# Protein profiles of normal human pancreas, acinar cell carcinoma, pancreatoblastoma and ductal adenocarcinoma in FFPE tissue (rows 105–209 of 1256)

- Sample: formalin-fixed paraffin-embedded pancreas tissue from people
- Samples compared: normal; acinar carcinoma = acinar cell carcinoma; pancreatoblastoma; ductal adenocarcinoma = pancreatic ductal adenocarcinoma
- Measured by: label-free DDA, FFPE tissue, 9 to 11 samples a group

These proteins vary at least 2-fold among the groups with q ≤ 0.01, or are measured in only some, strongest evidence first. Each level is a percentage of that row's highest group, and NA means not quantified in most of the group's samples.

- PDLIM3 (PDZ and LIM domain protein 3) [Q53GG5]	normal = 5, acinar carcinoma = 17, pancreatoblastoma = 23, ductal adenocarcinoma = 100
- FSCN1 (Fascin) [Q16658]	normal = 7, acinar carcinoma = 26, pancreatoblastoma = 75, ductal adenocarcinoma = 100
- ELAVL1 (ELAV-like protein 1) [Q15717]	normal = 25, acinar carcinoma = 76, pancreatoblastoma = 100, ductal adenocarcinoma = 43
- ZYX (Zyxin) [Q15942]	normal = 8, acinar carcinoma = 23, pancreatoblastoma = 23, ductal adenocarcinoma = 100
- STT3A (Dolichyl-diphosphooligosaccharide--protein glycosyltransferase subunit STT3A) [P46977]	normal = 100, acinar carcinoma = 34, pancreatoblastoma = 24, ductal adenocarcinoma = 21
- VASP (Vasodilator-stimulated phosphoprotein) [P50552]	normal = 9, acinar carcinoma = 33, pancreatoblastoma = 43, ductal adenocarcinoma = 100
- SEL1L (Protein sel-1 homolog 1) [Q9UBV2]	normal = 100, acinar carcinoma = 32, pancreatoblastoma = 11, ductal adenocarcinoma = 15
- FLNA (Filamin-A) [P21333]	normal = 12, acinar carcinoma = 17, pancreatoblastoma = 18, ductal adenocarcinoma = 100
- SND1 (Staphylococcal nuclease domain-containing protein 1) [Q7KZF4]	normal = 100, acinar carcinoma = 40, pancreatoblastoma = 34, ductal adenocarcinoma = 24
- SSR3 (Translocon-associated protein subunit gamma) [Q9UNL2]	normal = 100, acinar carcinoma = 31, pancreatoblastoma = 21, ductal adenocarcinoma = 19
- TRAM1 (Translocating chain-associated membrane protein 1) [Q15629]	normal = 100, acinar carcinoma = 23, pancreatoblastoma = 18, ductal adenocarcinoma = 25
- TBL2 (Transducin beta-like protein 2) [Q9Y4P3]	normal = 100, acinar carcinoma = 44, pancreatoblastoma = 20, ductal adenocarcinoma = 20
- GNMT (Glycine N-methyltransferase) [Q14749]	normal = 100, acinar carcinoma = 5, pancreatoblastoma = NA, ductal adenocarcinoma = NA
- NCLN (BOS complex subunit NCLN) [Q969V3]	normal = 100, acinar carcinoma = 36, pancreatoblastoma = 22, ductal adenocarcinoma = 27
- ALDH1L1 (Cytosolic 10-formyltetrahydrofolate dehydrogenase) [O75891]	normal = 100, acinar carcinoma = 14, pancreatoblastoma = NA, ductal adenocarcinoma = 10
- NIBAN1 (Protein Niban 1) [Q9BZQ8]	normal = 100, acinar carcinoma = 24, pancreatoblastoma = 16, ductal adenocarcinoma = 13
- ETFDH (Electron transfer flavoprotein-ubiquinone oxidoreductase, mitochondrial) [Q16134]	normal = 100, acinar carcinoma = 37, pancreatoblastoma = 8, ductal adenocarcinoma = 7
- FBLN1 (Fibulin-1) [P23142]	normal = 6, acinar carcinoma = 38, pancreatoblastoma = 42, ductal adenocarcinoma = 100
- UFSP2 (Ufm1-specific protease 2) [Q9NUQ7]	normal = 100, acinar carcinoma = 29, pancreatoblastoma = 29, ductal adenocarcinoma = 19
- QSOX1 (Sulfhydryl oxidase 1) [O00391]	normal = 8, acinar carcinoma = 53, pancreatoblastoma = 64, ductal adenocarcinoma = 100
- NES (Nestin) [P48681]	normal = 6, acinar carcinoma = 29, pancreatoblastoma = 100, ductal adenocarcinoma = 45
- TGFBI (Transforming growth factor-beta-induced protein ig-h3) [Q15582]	normal = 10, acinar carcinoma = 21, pancreatoblastoma = 17, ductal adenocarcinoma = 100
- RNASE1 (Ribonuclease pancreatic) [P07998]	normal = 100, acinar carcinoma = 4, pancreatoblastoma = NA, ductal adenocarcinoma = 7
- PALLD (Palladin) [Q8WX93]	normal = NA, acinar carcinoma = 15, pancreatoblastoma = 12, ductal adenocarcinoma = 100
- CEACAM5 (Cell adhesion molecule CEACAM5) [P06731]	normal = NA, acinar carcinoma = 3, pancreatoblastoma = NA, ductal adenocarcinoma = 100
- SPCS1 (Signal peptidase complex subunit 1) [Q9Y6A9]	normal = 100, acinar carcinoma = 28, pancreatoblastoma = 27, ductal adenocarcinoma = 14
- CNN2 (Calponin-2) [Q99439]	normal = 14, acinar carcinoma = 26, pancreatoblastoma = 19, ductal adenocarcinoma = 100
- INF2 (Inverted formin-2) [Q27J81]	normal = NA, acinar carcinoma = 15, pancreatoblastoma = 21, ductal adenocarcinoma = 100
- ALG2 (Alpha-1,3/1,6-mannosyltransferase ALG2) [Q9H553]	normal = 100, acinar carcinoma = 78, pancreatoblastoma = 32, ductal adenocarcinoma = 21
- SYCN (Syncollin) [Q0VAF6]	normal = 100, acinar carcinoma = 4, pancreatoblastoma = NA, ductal adenocarcinoma = NA
- RPN2 (Dolichyl-diphosphooligosaccharide--protein glycosyltransferase subunit 2) [P04844]	normal = 100, acinar carcinoma = 37, pancreatoblastoma = 24, ductal adenocarcinoma = 26
- PDLIM7 (PDZ and LIM domain protein 7) [Q9NR12]	normal = NA, acinar carcinoma = 13, pancreatoblastoma = 11, ductal adenocarcinoma = 100
- RPL6 (Large ribosomal subunit protein eL6) [Q02878]	normal = 100, acinar carcinoma = 39, pancreatoblastoma = 44, ductal adenocarcinoma = 27
- LAMB3 (Laminin subunit beta-3) [Q13751]	normal = NA, acinar carcinoma = 3, pancreatoblastoma = 4, ductal adenocarcinoma = 100
- SEC23A (Protein transport protein Sec23A) [Q15436]	normal = 14, acinar carcinoma = 33, pancreatoblastoma = 50, ductal adenocarcinoma = 100
- ALDH6A1 (Methylmalonate-semialdehyde/malonate-semialdehyde dehydrogenase [acylating], mitochondrial) [Q02252]	normal = 100, acinar carcinoma = 37, pancreatoblastoma = 16, ductal adenocarcinoma = 13
- YARS1 (Tyrosine--tRNA ligase, cytoplasmic) [P54577]	normal = 100, acinar carcinoma = 17, pancreatoblastoma = 16, ductal adenocarcinoma = 25
- SART3 (Spliceosome associated factor 3, U4/U6 recycling protein) [Q15020]	normal = 18, acinar carcinoma = 63, pancreatoblastoma = 100, ductal adenocarcinoma = 29
- RPN1 (Dolichyl-diphosphooligosaccharide--protein glycosyltransferase subunit 1) [P04843]	normal = 100, acinar carcinoma = 44, pancreatoblastoma = 27, ductal adenocarcinoma = 31
- BCKDHA (2-oxoisovalerate dehydrogenase subunit alpha, mitochondrial) [P12694]	normal = 100, acinar carcinoma = 42, pancreatoblastoma = 34, ductal adenocarcinoma = 13
- LMAN1 (Protein ERGIC-53) [P49257]	normal = 100, acinar carcinoma = 34, pancreatoblastoma = 23, ductal adenocarcinoma = 32
- MCCC2 (Methylcrotonoyl-CoA carboxylase beta chain, mitochondrial) [Q9HCC0]	normal = 100, acinar carcinoma = 82, pancreatoblastoma = 47, ductal adenocarcinoma = 14
- STAT1 (Signal transducer and activator of transcription 1-alpha/beta) [P42224]	normal = 8, acinar carcinoma = 100, pancreatoblastoma = 42, ductal adenocarcinoma = 95
- XPNPEP1 (Xaa-Pro aminopeptidase 1) [Q9NQW7]	normal = 100, acinar carcinoma = 26, pancreatoblastoma = 28, ductal adenocarcinoma = 20
- HYOU1 (Hypoxia up-regulated protein 1) [Q9Y4L1]	normal = 100, acinar carcinoma = 38, pancreatoblastoma = 21, ductal adenocarcinoma = 20
- LGALS3 (Galectin) [Q6NVH9]	normal = 13, acinar carcinoma = 21, pancreatoblastoma = 18, ductal adenocarcinoma = 100
- TGM2 (Protein-glutamine gamma-glutamyltransferase 2) [P21980]	normal = 7, acinar carcinoma = 30, pancreatoblastoma = 20, ductal adenocarcinoma = 100
- TNC [Q4LE33]	normal = 6, acinar carcinoma = 21, pancreatoblastoma = 88, ductal adenocarcinoma = 100
- CPSF6 (Cleavage and polyadenylation specificity factor subunit 6) [Q16630]	normal = 32, acinar carcinoma = 69, pancreatoblastoma = 100, ductal adenocarcinoma = 39
- FAM162A (Protein FAM162A) [Q96A26]	normal = 100, acinar carcinoma = 62, pancreatoblastoma = 26, ductal adenocarcinoma = 15
- MYH9 (Myosin-9) [P35579]	normal = 30, acinar carcinoma = 34, pancreatoblastoma = 26, ductal adenocarcinoma = 100
- PDIA6 (Protein disulfide-isomerase A6) [Q15084]	normal = 100, acinar carcinoma = 31, pancreatoblastoma = 27, ductal adenocarcinoma = 25
- ACSS1 (Acetyl-coenzyme A synthetase 2-like, mitochondrial) [Q9NUB1]	normal = 100, acinar carcinoma = 52, pancreatoblastoma = 28, ductal adenocarcinoma = 6
- ANXA2 (Annexin A2) [P07355]	normal = 21, acinar carcinoma = 20, pancreatoblastoma = 13, ductal adenocarcinoma = 100
- HNRNPA1 (Heterogeneous nuclear ribonucleoprotein A1) [P09651]	normal = 28, acinar carcinoma = 59, pancreatoblastoma = 100, ductal adenocarcinoma = 39
- ERP27 (Endoplasmic reticulum resident protein 27) [Q96DN0]	normal = 100, acinar carcinoma = 18, pancreatoblastoma = 8, ductal adenocarcinoma = NA
- PML (Protein PML) [P29590]	normal = 16, acinar carcinoma = 32, pancreatoblastoma = 17, ductal adenocarcinoma = 100
- CELA2B (Chymotrypsin-like elastase family member 2B) [P08218]	normal = 100, acinar carcinoma = 8, pancreatoblastoma = NA, ductal adenocarcinoma = 21
- RPL18 (Large ribosomal subunit protein eL18) [Q07020]	normal = 100, acinar carcinoma = 56, pancreatoblastoma = 63, ductal adenocarcinoma = 29
- CARS1 (Cysteine--tRNA ligase, cytoplasmic) [P49589]	normal = 100, acinar carcinoma = 24, pancreatoblastoma = 19, ductal adenocarcinoma = 41
- H6PD (GDH/6PGL endoplasmic bifunctional protein) [O95479]	normal = 11, acinar carcinoma = 33, pancreatoblastoma = 45, ductal adenocarcinoma = 100
- RPL3 (Large ribosomal subunit protein uL3) [P39023]	normal = 100, acinar carcinoma = 43, pancreatoblastoma = 37, ductal adenocarcinoma = 28
- RPL7 (Large ribosomal subunit protein uL30) [P18124]	normal = 100, acinar carcinoma = 49, pancreatoblastoma = 52, ductal adenocarcinoma = 30
- RPL7A (Large ribosomal subunit protein eL8) [P62424]	normal = 100, acinar carcinoma = 47, pancreatoblastoma = 47, ductal adenocarcinoma = 30
- PPL (Periplakin) [O60437]	normal = 6, acinar carcinoma = 4, pancreatoblastoma = 7, ductal adenocarcinoma = 100
- NUCB1 (Nucleobindin-1) [Q02818]	normal = 16, acinar carcinoma = 79, pancreatoblastoma = 58, ductal adenocarcinoma = 100
- PCK2 (Phosphoenolpyruvate carboxykinase [GTP], mitochondrial) [Q16822]	normal = 100, acinar carcinoma = 26, pancreatoblastoma = 15, ductal adenocarcinoma = 21
- SEC23B (Protein transport protein Sec23B) [Q15437]	normal = 100, acinar carcinoma = 57, pancreatoblastoma = 37, ductal adenocarcinoma = 21
- H3C15 (Histone H3.2) [Q71DI3]	normal = 11, acinar carcinoma = 18, pancreatoblastoma = 100, ductal adenocarcinoma = 26
- RPL4 (Large ribosomal subunit protein uL4) [P36578]	normal = 100, acinar carcinoma = 54, pancreatoblastoma = 53, ductal adenocarcinoma = 29
- CNN1 (Calponin-1) [P51911]	normal = 11, acinar carcinoma = 19, pancreatoblastoma = 8, ductal adenocarcinoma = 100
- PSPC1 (Paraspeckle component 1) [Q8WXF1]	normal = 24, acinar carcinoma = 71, pancreatoblastoma = 100, ductal adenocarcinoma = 38
- BCAT1 (Branched-chain-amino-acid aminotransferase, cytosolic) [P54687]	normal = 100, acinar carcinoma = 31, pancreatoblastoma = 27, ductal adenocarcinoma = 3
- ESYT2 (Extended synaptotagmin-2) [A0FGR8]	normal = 17, acinar carcinoma = 40, pancreatoblastoma = 37, ductal adenocarcinoma = 100
- HNRNPF (Heterogeneous nuclear ribonucleoprotein F) [P52597]	normal = 30, acinar carcinoma = 80, pancreatoblastoma = 100, ductal adenocarcinoma = 58
- FBP1 (Fructose-1,6-bisphosphatase 1) [Q2TU34]	normal = 100, acinar carcinoma = 37, pancreatoblastoma = 13, ductal adenocarcinoma = 72
- DDOST (Dolichyl-diphosphooligosaccharide--protein glycosyltransferase 48 kDa subunit) [P39656]	normal = 100, acinar carcinoma = 47, pancreatoblastoma = 33, ductal adenocarcinoma = 29
- RPLP0 (Large ribosomal subunit protein uL10) [P05388]	normal = 100, acinar carcinoma = 59, pancreatoblastoma = 51, ductal adenocarcinoma = 30
- CAPS (Calcyphosin) [Q13938]	normal = 7, acinar carcinoma = 4, pancreatoblastoma = 100, ductal adenocarcinoma = 22
- PDIA4 (Protein disulfide-isomerase A4) [P13667]	normal = 100, acinar carcinoma = 29, pancreatoblastoma = 24, ductal adenocarcinoma = 23
- DNAJC3 (DnaJ homolog subfamily C member 3) [Q13217]	normal = 100, acinar carcinoma = 40, pancreatoblastoma = 21, ductal adenocarcinoma = 16
- CAPG (Macrophage-capping protein) [P40121]	normal = 11, acinar carcinoma = 24, pancreatoblastoma = 20, ductal adenocarcinoma = 100
- UFM1 (Ubiquitin-fold modifier 1) [P61960]	normal = 100, acinar carcinoma = 49, pancreatoblastoma = 26, ductal adenocarcinoma = 38
- ASNS (Asparagine synthetase [glutamine-hydrolyzing]) [P08243]	normal = 100, acinar carcinoma = 14, pancreatoblastoma = NA, ductal adenocarcinoma = NA
- SERPINF1 (Pigment epithelium-derived factor) [P36955]	normal = 8, acinar carcinoma = 35, pancreatoblastoma = 27, ductal adenocarcinoma = 100
- TPM4 (Tropomyosin alpha-4 chain) [P67936]	normal = 14, acinar carcinoma = 34, pancreatoblastoma = 36, ductal adenocarcinoma = 100
- MVP (Major vault protein) [Q14764]	normal = 19, acinar carcinoma = 29, pancreatoblastoma = 31, ductal adenocarcinoma = 100
- BID (BH3-interacting domain death agonist) [P55957]	normal = 19, acinar carcinoma = 37, pancreatoblastoma = 74, ductal adenocarcinoma = 100
- RPS13 (Small ribosomal subunit protein uS15) [P62277]	normal = 100, acinar carcinoma = 46, pancreatoblastoma = 48, ductal adenocarcinoma = 31
- SEPTIN9 (Septin-9) [Q9UHD8]	normal = 28, acinar carcinoma = 58, pancreatoblastoma = 66, ductal adenocarcinoma = 100
- CYB5A (Cytochrome b5) [P00167]	normal = 100, acinar carcinoma = 45, pancreatoblastoma = 19, ductal adenocarcinoma = 18
- PKM (Pyruvate kinase PKM) [P14618]	normal = 25, acinar carcinoma = 37, pancreatoblastoma = 57, ductal adenocarcinoma = 100
- RPL13 (Large ribosomal subunit protein eL13) [P26373]	normal = 100, acinar carcinoma = 55, pancreatoblastoma = 57, ductal adenocarcinoma = 30
- IMPA2 (Inositol monophosphatase 2) [O14732]	normal = 100, acinar carcinoma = 13, pancreatoblastoma = 12, ductal adenocarcinoma = NA
- HNRNPDL (Heterogeneous nuclear ribonucleoprotein D-like) [O14979]	normal = 26, acinar carcinoma = 67, pancreatoblastoma = 100, ductal adenocarcinoma = 36
- MACROD1 (ADP-ribose glycohydrolase MACROD1) [Q9BQ69]	normal = 100, acinar carcinoma = 35, pancreatoblastoma = 11, ductal adenocarcinoma = 34
- ITIH2 (Inter-alpha-trypsin inhibitor heavy chain H2) [P19823]	normal = 10, acinar carcinoma = 25, pancreatoblastoma = 23, ductal adenocarcinoma = 100
- TUBB3 (Tubulin beta-3 chain) [Q13509]	normal = 15, acinar carcinoma = 28, pancreatoblastoma = 82, ductal adenocarcinoma = 100
- RPS6 (Small ribosomal subunit protein eS6) [P62753]	normal = 100, acinar carcinoma = 69, pancreatoblastoma = 63, ductal adenocarcinoma = 31
- G6PD (Glucose-6-phosphate 1-dehydrogenase) [P11413]	normal = 21, acinar carcinoma = 85, pancreatoblastoma = 65, ductal adenocarcinoma = 100
- ANXA1 (Annexin A1) [P04083]	normal = 14, acinar carcinoma = 20, pancreatoblastoma = 15, ductal adenocarcinoma = 100
- RPL17 (Large ribosomal subunit protein uL22) [P18621]	normal = 100, acinar carcinoma = 45, pancreatoblastoma = 41, ductal adenocarcinoma = 29
- HNRNPA0 (Heterogeneous nuclear ribonucleoprotein A0) [Q13151]	normal = 31, acinar carcinoma = 77, pancreatoblastoma = 100, ductal adenocarcinoma = 38
- TUBB (Tubulin beta chain) [P07437]	normal = 25, acinar carcinoma = 66, pancreatoblastoma = 100, ductal adenocarcinoma = 79
- NOMO1 (BOS complex subunit NOMO1) [Q15155]	normal = 100, acinar carcinoma = 38, pancreatoblastoma = 24, ductal adenocarcinoma = 26